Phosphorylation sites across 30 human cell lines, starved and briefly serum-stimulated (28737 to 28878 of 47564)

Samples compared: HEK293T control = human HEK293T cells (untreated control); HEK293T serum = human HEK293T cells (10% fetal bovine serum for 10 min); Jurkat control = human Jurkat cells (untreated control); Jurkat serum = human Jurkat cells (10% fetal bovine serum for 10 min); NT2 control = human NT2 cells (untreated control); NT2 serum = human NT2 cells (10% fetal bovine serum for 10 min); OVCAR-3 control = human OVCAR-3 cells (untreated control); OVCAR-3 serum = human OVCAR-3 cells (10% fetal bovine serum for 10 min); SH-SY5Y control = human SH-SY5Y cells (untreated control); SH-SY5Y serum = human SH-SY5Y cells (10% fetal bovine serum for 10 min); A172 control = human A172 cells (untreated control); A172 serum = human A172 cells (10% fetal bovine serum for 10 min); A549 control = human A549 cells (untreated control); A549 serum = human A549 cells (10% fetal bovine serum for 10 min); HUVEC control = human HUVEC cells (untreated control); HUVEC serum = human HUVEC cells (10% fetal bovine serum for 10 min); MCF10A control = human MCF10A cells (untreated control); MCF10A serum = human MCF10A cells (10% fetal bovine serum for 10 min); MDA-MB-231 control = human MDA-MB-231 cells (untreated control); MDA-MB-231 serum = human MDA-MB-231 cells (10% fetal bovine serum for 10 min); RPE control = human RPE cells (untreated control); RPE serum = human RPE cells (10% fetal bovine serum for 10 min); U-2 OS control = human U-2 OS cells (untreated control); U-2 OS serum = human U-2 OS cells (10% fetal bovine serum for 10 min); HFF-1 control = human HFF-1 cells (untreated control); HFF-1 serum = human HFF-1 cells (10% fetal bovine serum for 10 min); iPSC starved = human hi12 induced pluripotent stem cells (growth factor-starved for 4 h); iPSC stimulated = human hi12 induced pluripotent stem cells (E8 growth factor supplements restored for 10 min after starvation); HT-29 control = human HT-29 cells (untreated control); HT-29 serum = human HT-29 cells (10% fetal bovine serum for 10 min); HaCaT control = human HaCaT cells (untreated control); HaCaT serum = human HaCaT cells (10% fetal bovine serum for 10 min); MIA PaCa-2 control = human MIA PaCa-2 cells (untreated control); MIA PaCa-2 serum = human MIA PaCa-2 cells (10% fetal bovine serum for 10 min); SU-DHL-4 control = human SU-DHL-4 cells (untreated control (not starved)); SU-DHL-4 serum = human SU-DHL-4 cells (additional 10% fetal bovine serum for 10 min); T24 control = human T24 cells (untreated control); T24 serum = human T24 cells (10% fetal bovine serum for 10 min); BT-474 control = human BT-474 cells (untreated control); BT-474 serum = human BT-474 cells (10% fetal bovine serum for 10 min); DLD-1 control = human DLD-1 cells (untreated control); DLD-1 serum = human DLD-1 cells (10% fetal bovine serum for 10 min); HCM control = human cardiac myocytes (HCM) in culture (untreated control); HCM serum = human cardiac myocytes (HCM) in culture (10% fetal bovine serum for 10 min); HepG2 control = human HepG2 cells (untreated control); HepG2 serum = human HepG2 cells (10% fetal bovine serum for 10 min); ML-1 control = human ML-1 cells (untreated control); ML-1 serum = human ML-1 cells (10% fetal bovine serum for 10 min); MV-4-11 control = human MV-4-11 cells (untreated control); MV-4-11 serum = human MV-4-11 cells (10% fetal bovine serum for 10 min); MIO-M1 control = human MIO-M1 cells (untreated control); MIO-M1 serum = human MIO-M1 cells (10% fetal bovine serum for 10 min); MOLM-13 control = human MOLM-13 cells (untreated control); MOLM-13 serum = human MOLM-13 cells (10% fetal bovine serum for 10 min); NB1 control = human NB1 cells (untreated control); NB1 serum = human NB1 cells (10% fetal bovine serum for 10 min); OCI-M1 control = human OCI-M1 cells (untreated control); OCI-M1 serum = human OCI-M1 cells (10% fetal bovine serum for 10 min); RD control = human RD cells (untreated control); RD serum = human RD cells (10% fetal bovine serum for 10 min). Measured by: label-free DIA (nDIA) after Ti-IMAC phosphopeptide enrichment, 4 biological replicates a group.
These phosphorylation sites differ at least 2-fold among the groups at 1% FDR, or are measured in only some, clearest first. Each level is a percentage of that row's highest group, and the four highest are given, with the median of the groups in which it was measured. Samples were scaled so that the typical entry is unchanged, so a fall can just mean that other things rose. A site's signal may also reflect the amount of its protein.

| Gene | Residue | Accession | Levels |
| --- | --- | --- | --- |
| AHNAK2 | S1528 | Q8IVF2 | MCF10A serum (100), MCF10A control (26), HaCaT serum (23), RPE serum (8), median of 8 (7) |
| ATAT1 | S272 | Q5SQI0 | SH-SY5Y control (100), SU-DHL-4 serum (78), SU-DHL-4 control (77), HT-29 serum (68), median of 16 (24) |
| DDX18 | T308 | Q9NVP1 | OCI-M1 control (100), OCI-M1 serum (90), SU-DHL-4 control (72), DLD-1 control (64), median of 42 (37) |
| PLEKHA4 | S26 | Q9H4M7 | MIA PaCa-2 control (100), RD control (39), OCI-M1 control (37), MIA PaCa-2 serum (34), median of 20 (13) |
| MCMBP | Y159 | Q9BTE3 | Jurkat control (100), HEK293T serum (87), OVCAR-3 serum (84), HEK293T control (82), median of 16 (61) |
| NEK3 | S325 | P51956 | SH-SY5Y control (100), HepG2 control (81), HepG2 serum (69), iPSC starved (37), median of 20 (12) |
| KRT5 | Y60 | P13647 | MCF10A control (100), MCF10A serum (71), HaCaT control (2), HaCaT serum (<1) |
| DYRK1B | Y273 | Q9Y463 | HFF-1 control (100), HFF-1 serum (91), NT2 control (79), RPE serum (74), median of 60 (56) |
| INF2 | S1032 | Q27J81 | BT-474 control (100), BT-474 serum (92), DLD-1 control (33), DLD-1 serum (30), median of 10 (9) |
| CLK3 | S9 | P49761 | MIA PaCa-2 serum (100), Jurkat serum (94), Jurkat control (92), DLD-1 serum (91), median of 60 (52) |
| ZFP91 | S82 | Q96JP5 | MIO-M1 control (100), MIO-M1 serum (88), BT-474 control (87), MV-4-11 serum (79), median of 24 (65) |
| AHNAK2 | S1849 | Q8IVF2 | HCM serum (100), HFF-1 control (87), HCM control (65), HFF-1 serum (55), median of 12 (14) |
| TAF12 | S51 | Q16514 | HepG2 serum (100), HepG2 control (92), HEK293T control (88), HT-29 control (80), median of 60 (48) |
| ZFPM2 | S581 | Q8WW38 | HUVEC control (100), HUVEC serum (69), HFF-1 control (64), RD control (63), median of 18 (27) |
| NOP2 | S732 | P46087 | NT2 control (100), NT2 serum (74), HEK293T control (57), Jurkat control (56), median of 60 (24) |
| TBC1D10A | S421 | Q9BXI6 | OVCAR-3 control (100), iPSC starved (83), OVCAR-3 serum (81), ML-1 control (70), median of 16 (30) |
| GGNBP2 | S360 | Q9H3C7 | U-2 OS serum (100), Jurkat serum (86), DLD-1 serum (58), SU-DHL-4 serum (51), median of 24 (28) |
| CCT7 | T531 | Q99832 | MIO-M1 control (100), MIO-M1 serum (77), SH-SY5Y control (64), MCF10A serum (35), median of 22 (16) |
| DPYSL3 | S570 | Q14195 | T24 serum (100), A172 control (94), T24 control (89), A172 serum (79), median of 20 (12) |
| NINL | S1021 | Q9Y2I6 | iPSC starved (100), NT2 serum (70), iPSC stimulated (61), NT2 control (53), median of 10 (15) |
| TET3 | S332 | O43151 | NB1 control (100), NB1 serum (78), BT-474 control (67), BT-474 serum (60), median of 22 (19) |
| SNX17 | S428 | Q15036 | HFF-1 serum (100), HCM control (97), HFF-1 control (49), ML-1 serum (38), median of 10 (18) |
| PCNX1 | S420 | Q96RV3 | NB1 serum (100), RPE serum (75), NB1 control (74), U-2 OS serum (52), median of 20 (22) |
| CTNNA1 | Y177 | P35221 | iPSC starved (100), HUVEC serum (87), iPSC stimulated (70), HUVEC control (61), median of 16 (18) |
| PABIR1 | S147 | Q96E09 | HFF-1 control (100), HEK293T control (97), HFF-1 serum (92), RPE control (87), median of 60 (49) |
| JADE1 | S392 | Q6IE81 | NT2 control (100), NT2 serum (44), Jurkat control (34), T24 control (28), median of 22 (9) |
| KDF1 | S186 | Q8NAX2 | HT-29 serum (100), HT-29 control (78), HaCaT control (55), MCF10A control (21), median of 12 (9) |
| TSC2 | S923 | P49815 | HCM serum (100), HCM control (38), HFF-1 serum (33), RPE serum (19), median of 24 (6) |
| PFKFB2 | T475 | O60825 | ML-1 control (100), MIO-M1 control (58), U-2 OS control (41), HT-29 control (27), median of 14 (9) |
| TCF20 | S1418 | Q9UGU0 | U-2 OS serum (100), MCF10A serum (87), T24 serum (67), HFF-1 serum (66), median of 30 (24) |
| KIF4A | S951 | O95239 | HaCaT control (100), HaCaT serum (98), T24 serum (90), T24 control (29), median of 8 (15) |
| SLC1A4 | T511 | P43007 | MOLM-13 serum (100), NB1 serum (68), DLD-1 control (61), NB1 control (52), median of 8 (52) |
| CWC22 | S39 | Q9HCG8 | MIA PaCa-2 serum (100), MIA PaCa-2 control (96), HaCaT control (87), NT2 serum (85), median of 60 (42) |
| BCL2L13 | S305 | Q9BXK5 | MIA PaCa-2 control (100), MIA PaCa-2 serum (50), MCF10A control (41), MCF10A serum (40), median of 24 (9) |
| TIAM2 | S389 | Q8IVF5 | U-2 OS control (100), U-2 OS serum (96), A172 control (63), A172 serum (61), median of 22 (23) |
| PACSIN3 | S383 | Q9UKS6 | MCF10A serum (100), U-2 OS serum (68), MIA PaCa-2 serum (46), U-2 OS control (42), median of 22 (12) |
| UBE3A | Y511 | Q05086 | T24 control (100), BT-474 serum (78), BT-474 control (61), NB1 serum (47), median of 16 (21) |
| STK33 | S470 | Q9BYT3 | MDA-MB-231 control (100), RPE control (89), MDA-MB-231 serum (62), iPSC starved (59), median of 20 (42) |
| NHS | S460 | Q6T4R5 | A549 control (100), A549 serum (93), ML-1 serum (40), HCM control (37), median of 12 (21) |
| HNRNPA0 | S188 | Q13151 | SU-DHL-4 control (100), SU-DHL-4 serum (74), NT2 control (19), T24 serum (15), median of 16 (8) |
| SERPINI2 | Y184 | O75830 | SU-DHL-4 control (100), SU-DHL-4 serum (71), MOLM-13 control (30), MOLM-13 serum (28), median of 10 (6) |
| NAV2 | S1559 | Q8IVL1 | NT2 control (100), NT2 serum (100), RD serum (58), A549 serum (58), median of 18 (31) |
| TBC1D5 | S564 | Q92609 | MIO-M1 serum (100), RPE serum (39), U-2 OS serum (37), MDA-MB-231 serum (36), median of 20 (18) |
| ZNF629 | T285 | Q9UEG4 | HEK293T serum (100), RD serum (89), HEK293T control (73), RD control (70), median of 20 (48) |
| FAM13A | S589 | O94988 | OVCAR-3 serum (100), OVCAR-3 control (85), RD serum (60), RD control (34), median of 12 (13) |
| MARCHF7 | T150 | Q9H992 | BT-474 control (100), RD serum (68), BT-474 serum (54), RD control (33), median of 8 (26) |
| ARHGAP21 | S862 | Q5T5U3 | HCM control (100), HCM serum (90), NB1 serum (44), MOLM-13 control (39), median of 18 (18) |
| DISP2 | S663 | A7MBM2 | MIO-M1 control (100), NT2 control (74), ML-1 serum (62), ML-1 control (61), median of 12 (31) |
| PSMD12 | S332 | O00232 | MCF10A control (100), MOLM-13 serum (63), MCF10A serum (61), MOLM-13 control (53), median of 6 (53) |
| DNAJA4 | S79 | Q8WW22 | BT-474 serum (100), BT-474 control (54), MOLM-13 serum (51), MOLM-13 control (42), median of 6 (42) |
| HSPE1 | Y88 | P61604 | MV-4-11 control (100), MV-4-11 serum (90), HepG2 control (37), HepG2 serum (21), median of 6 (21) |
| EBAG9 | S36 | O00559 | MCF10A control (100), HepG2 serum (97), HepG2 control (96), A549 control (89), median of 60 (50) |
| CDCA2 | S198 | Q69YH5 | RD serum (100), RD control (98), OVCAR-3 control (71), DLD-1 control (43), median of 36 (16) |
| RAPH1 | T688 | Q70E73 | HCM serum (100), RD serum (39), HCM control (36), RD control (19), median of 12 (10) |
| NFIC | S361 | P08651 | T24 serum (100), U-2 OS serum (79), T24 control (78), HFF-1 serum (72), median of 10 (44) |
| SUB1 | S111 | P53999 | HepG2 control (100), MOLM-13 control (89), HepG2 serum (87), MOLM-13 serum (81), median of 16 (22) |
| STAP1 | Y168 | Q9ULZ2 | SU-DHL-4 serum (100), SU-DHL-4 control (55), MOLM-13 control (2), MOLM-13 serum (<1) |
| CHD6 | S1673 | Q8TD26 | SU-DHL-4 serum (100), MOLM-13 control (66), HepG2 serum (60), RPE serum (60), median of 36 (29) |
| KCTD12 | S151 | Q96CX2 | HCM serum (100), MIO-M1 serum (65), HUVEC serum (51), HCM control (42), median of 10 (25) |
| TCF12 | S116 | Q99081 | SU-DHL-4 control (100), SH-SY5Y serum (100), SH-SY5Y control (99), SU-DHL-4 serum (97), median of 24 (33) |
| AKAP11 | S20 | Q9UKA4 | HCM serum (100), HCM control (54), HEK293T control (23), Jurkat control (16), median of 8 (13) |
| NHSL3 | S286 | Q9P206 | U-2 OS serum (100), U-2 OS control (88), ML-1 control (59), OVCAR-3 serum (59), median of 12 (29) |
| TAF11 | S7 | Q15544 | SU-DHL-4 serum (100), SU-DHL-4 control (64), MIA PaCa-2 control (58), MIA PaCa-2 serum (46), median of 12 (41) |
| AFF3 | S316 | P51826 | RPE serum (100), MV-4-11 control (25), HCM serum (22), MV-4-11 serum (12), median of 6 (12) |
| POGZ | S425 | Q7Z3K3 | NB1 serum (100), NB1 control (94), NT2 control (89), SH-SY5Y control (86), median of 60 (40) |
| MAP4K4 | S853 | O95819 | Jurkat control (100), SH-SY5Y serum (82), SH-SY5Y control (48), iPSC starved (11), median of 6 (11) |
| EMSY | S821 | Q7Z589 | U-2 OS serum (100), OVCAR-3 serum (39), Jurkat serum (35), U-2 OS control (34), median of 36 (15) |
| GPSM3 | S35 | Q9Y4H4 | SU-DHL-4 serum (100), SU-DHL-4 control (67), MOLM-13 control (38), Jurkat serum (36), median of 22 (12) |
| KIF26A | S1687 | Q9ULI4 | NB1 control (100), NB1 serum (69), SH-SY5Y serum (40), SH-SY5Y control (30), median of 8 (18) |
| FZD6 | S656 | O60353 | ML-1 control (100), ML-1 serum (73), RPE control (61), MCF10A control (37), median of 6 (37) |
| FAM83H | S377 | Q6ZRV2 | BT-474 serum (100), BT-474 control (99), HaCaT control (7), OVCAR-3 control (3), median of 8 (3) |
| TMEM200A | S466 | Q86VY9 | DLD-1 serum (100), DLD-1 control (90), HFF-1 control (42), RPE serum (9), median of 14 (7) |
| SCYL1 | S41 | Q96KG9 | BT-474 control (100), HepG2 control (93), BT-474 serum (85), HCM control (65), median of 32 (24) |
| USP10 | S718 | Q14694 | T24 control (100), MOLM-13 control (45), NT2 control (39), HEK293T serum (37), median of 26 (21) |
| IWS1 | S440 | Q96ST2 | SU-DHL-4 serum (100), SU-DHL-4 control (69), Jurkat control (56), MIA PaCa-2 control (31), median of 12 (19) |
| FMN2 | S790 | Q9NZ56 | NB1 control (100), HFF-1 serum (19), NB1 serum (18), MIO-M1 control (9), median of 6 (9) |
| MCM9 | S663 | Q9NXL9 | HEK293T control (100), HEK293T serum (58), U-2 OS control (34), MDA-MB-231 serum (28), median of 8 (24) |
| DLX2 | S227 | Q07687 | ML-1 serum (100), HEK293T serum (98), NB1 serum (90), ML-1 control (84), median of 12 (47) |
| BOD1L1 | S1701 | Q8NFC6 | SH-SY5Y control (100), MDA-MB-231 serum (81), ML-1 serum (69), MDA-MB-231 control (68), median of 54 (33) |
| KDM5A | S1666 | P29375 | MV-4-11 control (100), MV-4-11 serum (98), SH-SY5Y control (95), HT-29 serum (85), median of 60 (50) |
| GPSM3 | S39 | Q9Y4H4 | SU-DHL-4 serum (100), SU-DHL-4 control (67), MOLM-13 control (38), Jurkat serum (36), median of 22 (12) |
| CRACDL | S185 | Q6NV74 | BT-474 serum (100), BT-474 control (94), OVCAR-3 serum (37), DLD-1 serum (14), median of 6 (14) |
| ZNF576 | S20 and/or S23 | Q9H609 | OCI-M1 control (100), Jurkat control (79), HEK293T control (77), OCI-M1 serum (77), median of 20 (33) |
| SF3B1 | S332 | O75533 | HEK293T control (100), NT2 control (98), SH-SY5Y control (78), HT-29 control (73), median of 56 (32) |
| HAAO | S253 | P46952 | MV-4-11 serum (100), MV-4-11 control (87), RD serum (84), MOLM-13 serum (66), median of 8 (46) |
| STK11IP | S387 | Q8N1F8 | MCF10A control (100), HCM serum (95), MCF10A serum (92), HCM control (83), median of 60 (41) |
| PLEKHA5 | Y398 | Q9HAU0 | MCF10A control (100), MCF10A serum (33), BT-474 control (5), BT-474 serum (4), median of 6 (4) |
| NAV1 | T1867 | Q8NEY1 | NB1 serum (100), RD serum (51), A172 serum (28), MCF10A control (26), median of 16 (5) |
| ZC3H14 | S581 | Q6PJT7 | iPSC stimulated (100), iPSC starved (90), BT-474 control (49), BT-474 serum (1) |
| SNRK | S639 | Q9NRH2 | Jurkat control (100), Jurkat serum (87), HUVEC control (72), HUVEC serum (52), median of 14 (9) |
| SNCG | T81 | O76070 | HT-29 control (100), HT-29 serum (46), ML-1 control (7), ML-1 serum (5), median of 6 (5) |
| SRRM2 | S1984 | Q9UQ35 | SU-DHL-4 control (100), SU-DHL-4 serum (92), HaCaT control (63), MIA PaCa-2 serum (55), median of 16 (31) |
| ZNF217 | S848 | O75362 | MIA PaCa-2 control (100), SU-DHL-4 control (77), MIA PaCa-2 serum (67), SU-DHL-4 serum (60), median of 10 (33) |
| KIAA0586 | S1463 | Q9BVV6 | NB1 control (100), BT-474 serum (96), BT-474 control (94), MDA-MB-231 control (48), median of 18 (9) |
| RASD2 | S205 | Q96D21 | ML-1 serum (100), ML-1 control (58), RPE serum (7), RPE control (<1) |
| RASAL3 | S228 | Q86YV0 | Jurkat serum (100), SU-DHL-4 serum (54), MOLM-13 serum (51), Jurkat control (51), median of 10 (36) |
| SPTAN1 | S1708 | Q13813 | NT2 serum (100), NT2 control (87), DLD-1 control (86), DLD-1 serum (82), median of 18 (30) |
| ABI1 | T196 | Q8IZP0 | HaCaT serum (100), HaCaT control (89), MDA-MB-231 control (60), MDA-MB-231 serum (50), median of 26 (24) |
| IRAG2 | S363 | Q12912 | SU-DHL-4 control (100), SU-DHL-4 serum (70), MOLM-13 control (<1), MOLM-13 serum (<1) |
| MTDH | S216 | Q86UE4 | HCM control (100), HCM serum (87), MCF10A serum (83), SU-DHL-4 control (52), median of 12 (34) |
| CEP43 | S152 | O95684 | U-2 OS serum (100), MOLM-13 serum (73), Jurkat serum (69), OCI-M1 control (56), median of 32 (11) |
| TSC2 | T667 | P49815 | RD serum (100), RD control (84), NB1 control (83), NB1 serum (81), median of 10 (23) |
| GTSE1 | T532 | Q9NYZ3 | RD serum (100), T24 control (95), NB1 control (94), RD control (78), median of 30 (30) |
| NBEA | S1714 | Q8NFP9 | RPE control (100), HFF-1 control (95), BT-474 control (73), BT-474 serum (73), median of 18 (38) |
| SH2D5 | T233 | Q6ZV89 | RPE serum (100), Jurkat control (18), U-2 OS control (14), U-2 OS serum (11), median of 10 (3) |
| BRPF1 | S452 | P55201 | OCI-M1 control (100), OCI-M1 serum (98), MOLM-13 control (45), Jurkat serum (34), median of 10 (22) |
| ZNF791 | S85 | Q3KP31 | NT2 control (100), NT2 serum (67), MV-4-11 control (64), MV-4-11 serum (63), median of 20 (22) |
| NF2 | S566 | P35240 | OVCAR-3 control (100), OVCAR-3 serum (65), U-2 OS serum (1), U-2 OS control (<1) |
| SLC5A6 | S585 | Q9Y289 | MIA PaCa-2 serum (100), MIA PaCa-2 control (88), HepG2 serum (57), RD serum (51), median of 10 (30) |
| ADCK5 | S42 | Q3MIX3 | HepG2 control (100), HepG2 serum (86), BT-474 control (73), MOLM-13 serum (66), median of 14 (40) |
| PI4KA | S257 | P42356 | BT-474 serum (100), MIO-M1 serum (93), MCF10A control (90), MCF10A serum (88), median of 44 (41) |
| ZNF551 | S442 | Q7Z340 | NT2 serum (100), HEK293T serum (83), NT2 control (77), HEK293T control (59), median of 8 (17) |
| EXOC1 | S491 | Q9NV70 | DLD-1 control (100), RPE control (65), BT-474 serum (28), BT-474 control (21), median of 10 (19) |
| ARHGEF26 | S419 | Q96DR7 | ML-1 serum (100), NB1 serum (89), A549 serum (70), HEK293T serum (54), median of 24 (10) |
| LRBA | S1247 | P50851 | BT-474 serum (100), BT-474 control (83), OVCAR-3 control (59), iPSC stimulated (44), median of 30 (22) |
| AFDN | Y1132 | P55196 | HepG2 serum (100), HEK293T serum (80), U-2 OS control (76), HepG2 control (58), median of 22 (15) |
| CNTNAP2 | S1306 | Q9UHC6 | iPSC starved (100), iPSC stimulated (94), NT2 serum (46), U-2 OS serum (38), median of 8 (37) |
| SF3B1 | T350 | O75533 | HT-29 control (100), MCF10A control (95), HepG2 control (92), HT-29 serum (91), median of 60 (60) |
| TET2 | S334 | Q6N021 | NB1 control (100), NB1 serum (58), MOLM-13 serum (55), MOLM-13 control (49), median of 16 (9) |
| PLEKHG4B | S939 | Q96PX9 | BT-474 serum (100), BT-474 control (77), iPSC stimulated (14), NT2 serum (6), median of 6 (6) |
| DOK2 | Y271 | O60496 | MV-4-11 control (100), MV-4-11 serum (100), MOLM-13 serum (49), Jurkat control (48), median of 8 (45) |
| MYBL2 | S421 | P10244 | MOLM-13 control (100), MOLM-13 serum (77), MV-4-11 serum (50), OCI-M1 serum (42), median of 16 (19) |
| PDE11A | S162 | Q9HCR9 | MDA-MB-231 control (100), HepG2 control (41), HepG2 serum (35), MDA-MB-231 serum (23), median of 10 (15) |
| PHF2 | S1059 | O75151 | HaCaT control (100), HEK293T serum (34), MCF10A control (34), NB1 control (34), median of 28 (10) |
| DAXX | S178 | Q9UER7 | SU-DHL-4 control (100), iPSC stimulated (100), iPSC starved (98), SU-DHL-4 serum (86), median of 60 (40) |
| TLE1 | S259 | Q04724 | A172 serum (100), A172 control (62), iPSC starved (32), RPE control (8), median of 8 (7) |
| CIT | S140 | O14578 | HFF-1 serum (100), HFF-1 control (45), MIA PaCa-2 serum (34), MDA-MB-231 serum (23), median of 20 (12) |
| NUP153 | S185 | P49790 | OCI-M1 serum (100), OCI-M1 control (93), Jurkat serum (76), SU-DHL-4 serum (70), median of 12 (21) |
| ERCC5 | S526 | P28715 | MV-4-11 serum (100), MV-4-11 control (94), MOLM-13 serum (92), HCM serum (92), median of 58 (50) |
| ARHGAP32 | S731 | A7KAX9 | DLD-1 control (100), SH-SY5Y serum (31), SH-SY5Y control (22), HCM control (11), median of 6 (11) |
| CABYR | T146 | O75952 | A172 control (100), A172 serum (92), iPSC stimulated (40), A549 control (39), median of 10 (37) |
| MN1 | S714 | Q10571 | RPE serum (100), RPE control (77), U-2 OS serum (33), U-2 OS control (19), median of 8 (13) |
| TJP2 | Y506 | Q9UDY2 | iPSC starved (100), iPSC stimulated (84), DLD-1 serum (80), DLD-1 control (62), median of 6 (62) |
| PTPN7 | S359 | P35236 | OCI-M1 serum (100), OCI-M1 control (74), MOLM-13 serum (73), MOLM-13 control (51), median of 8 (10) |
| BAG3 | S291 | O95817 | OVCAR-3 serum (100), OVCAR-3 control (79), HaCaT control (63), A172 control (38), median of 22 (23) |
| ARHGEF28 | T748 | Q8N1W1 | HCM control (100), RPE serum (58), ML-1 serum (49), MDA-MB-231 serum (45), median of 24 (20) |
| TGM1 | S35 | P22735 | MCF10A control (100), MCF10A serum (79), HaCaT serum (4), HaCaT control (3) |
| STX6 | T136 | O43752 | MCF10A serum (100), MCF10A control (79), A172 control (45), A172 serum (42), median of 10 (27) |
| NUP98 | T1772 | P52948 | HaCaT control (100), HaCaT serum (92), SU-DHL-4 control (46), SU-DHL-4 serum (32), median of 12 (23) |
| EPB41L1 | T699 | Q9H4G0 | HaCaT serum (100), HaCaT control (38), HepG2 control (33), HCM control (26), median of 16 (15) |
| MYRIP | T307 | Q8NFW9 | NB1 serum (100), NB1 control (76), HUVEC serum (8), BT-474 serum (7), median of 10 (5) |
| EXOC2 | S525 | Q96KP1 | NB1 control (100), NB1 serum (96), RD control (51), MOLM-13 serum (27), median of 10 (24) |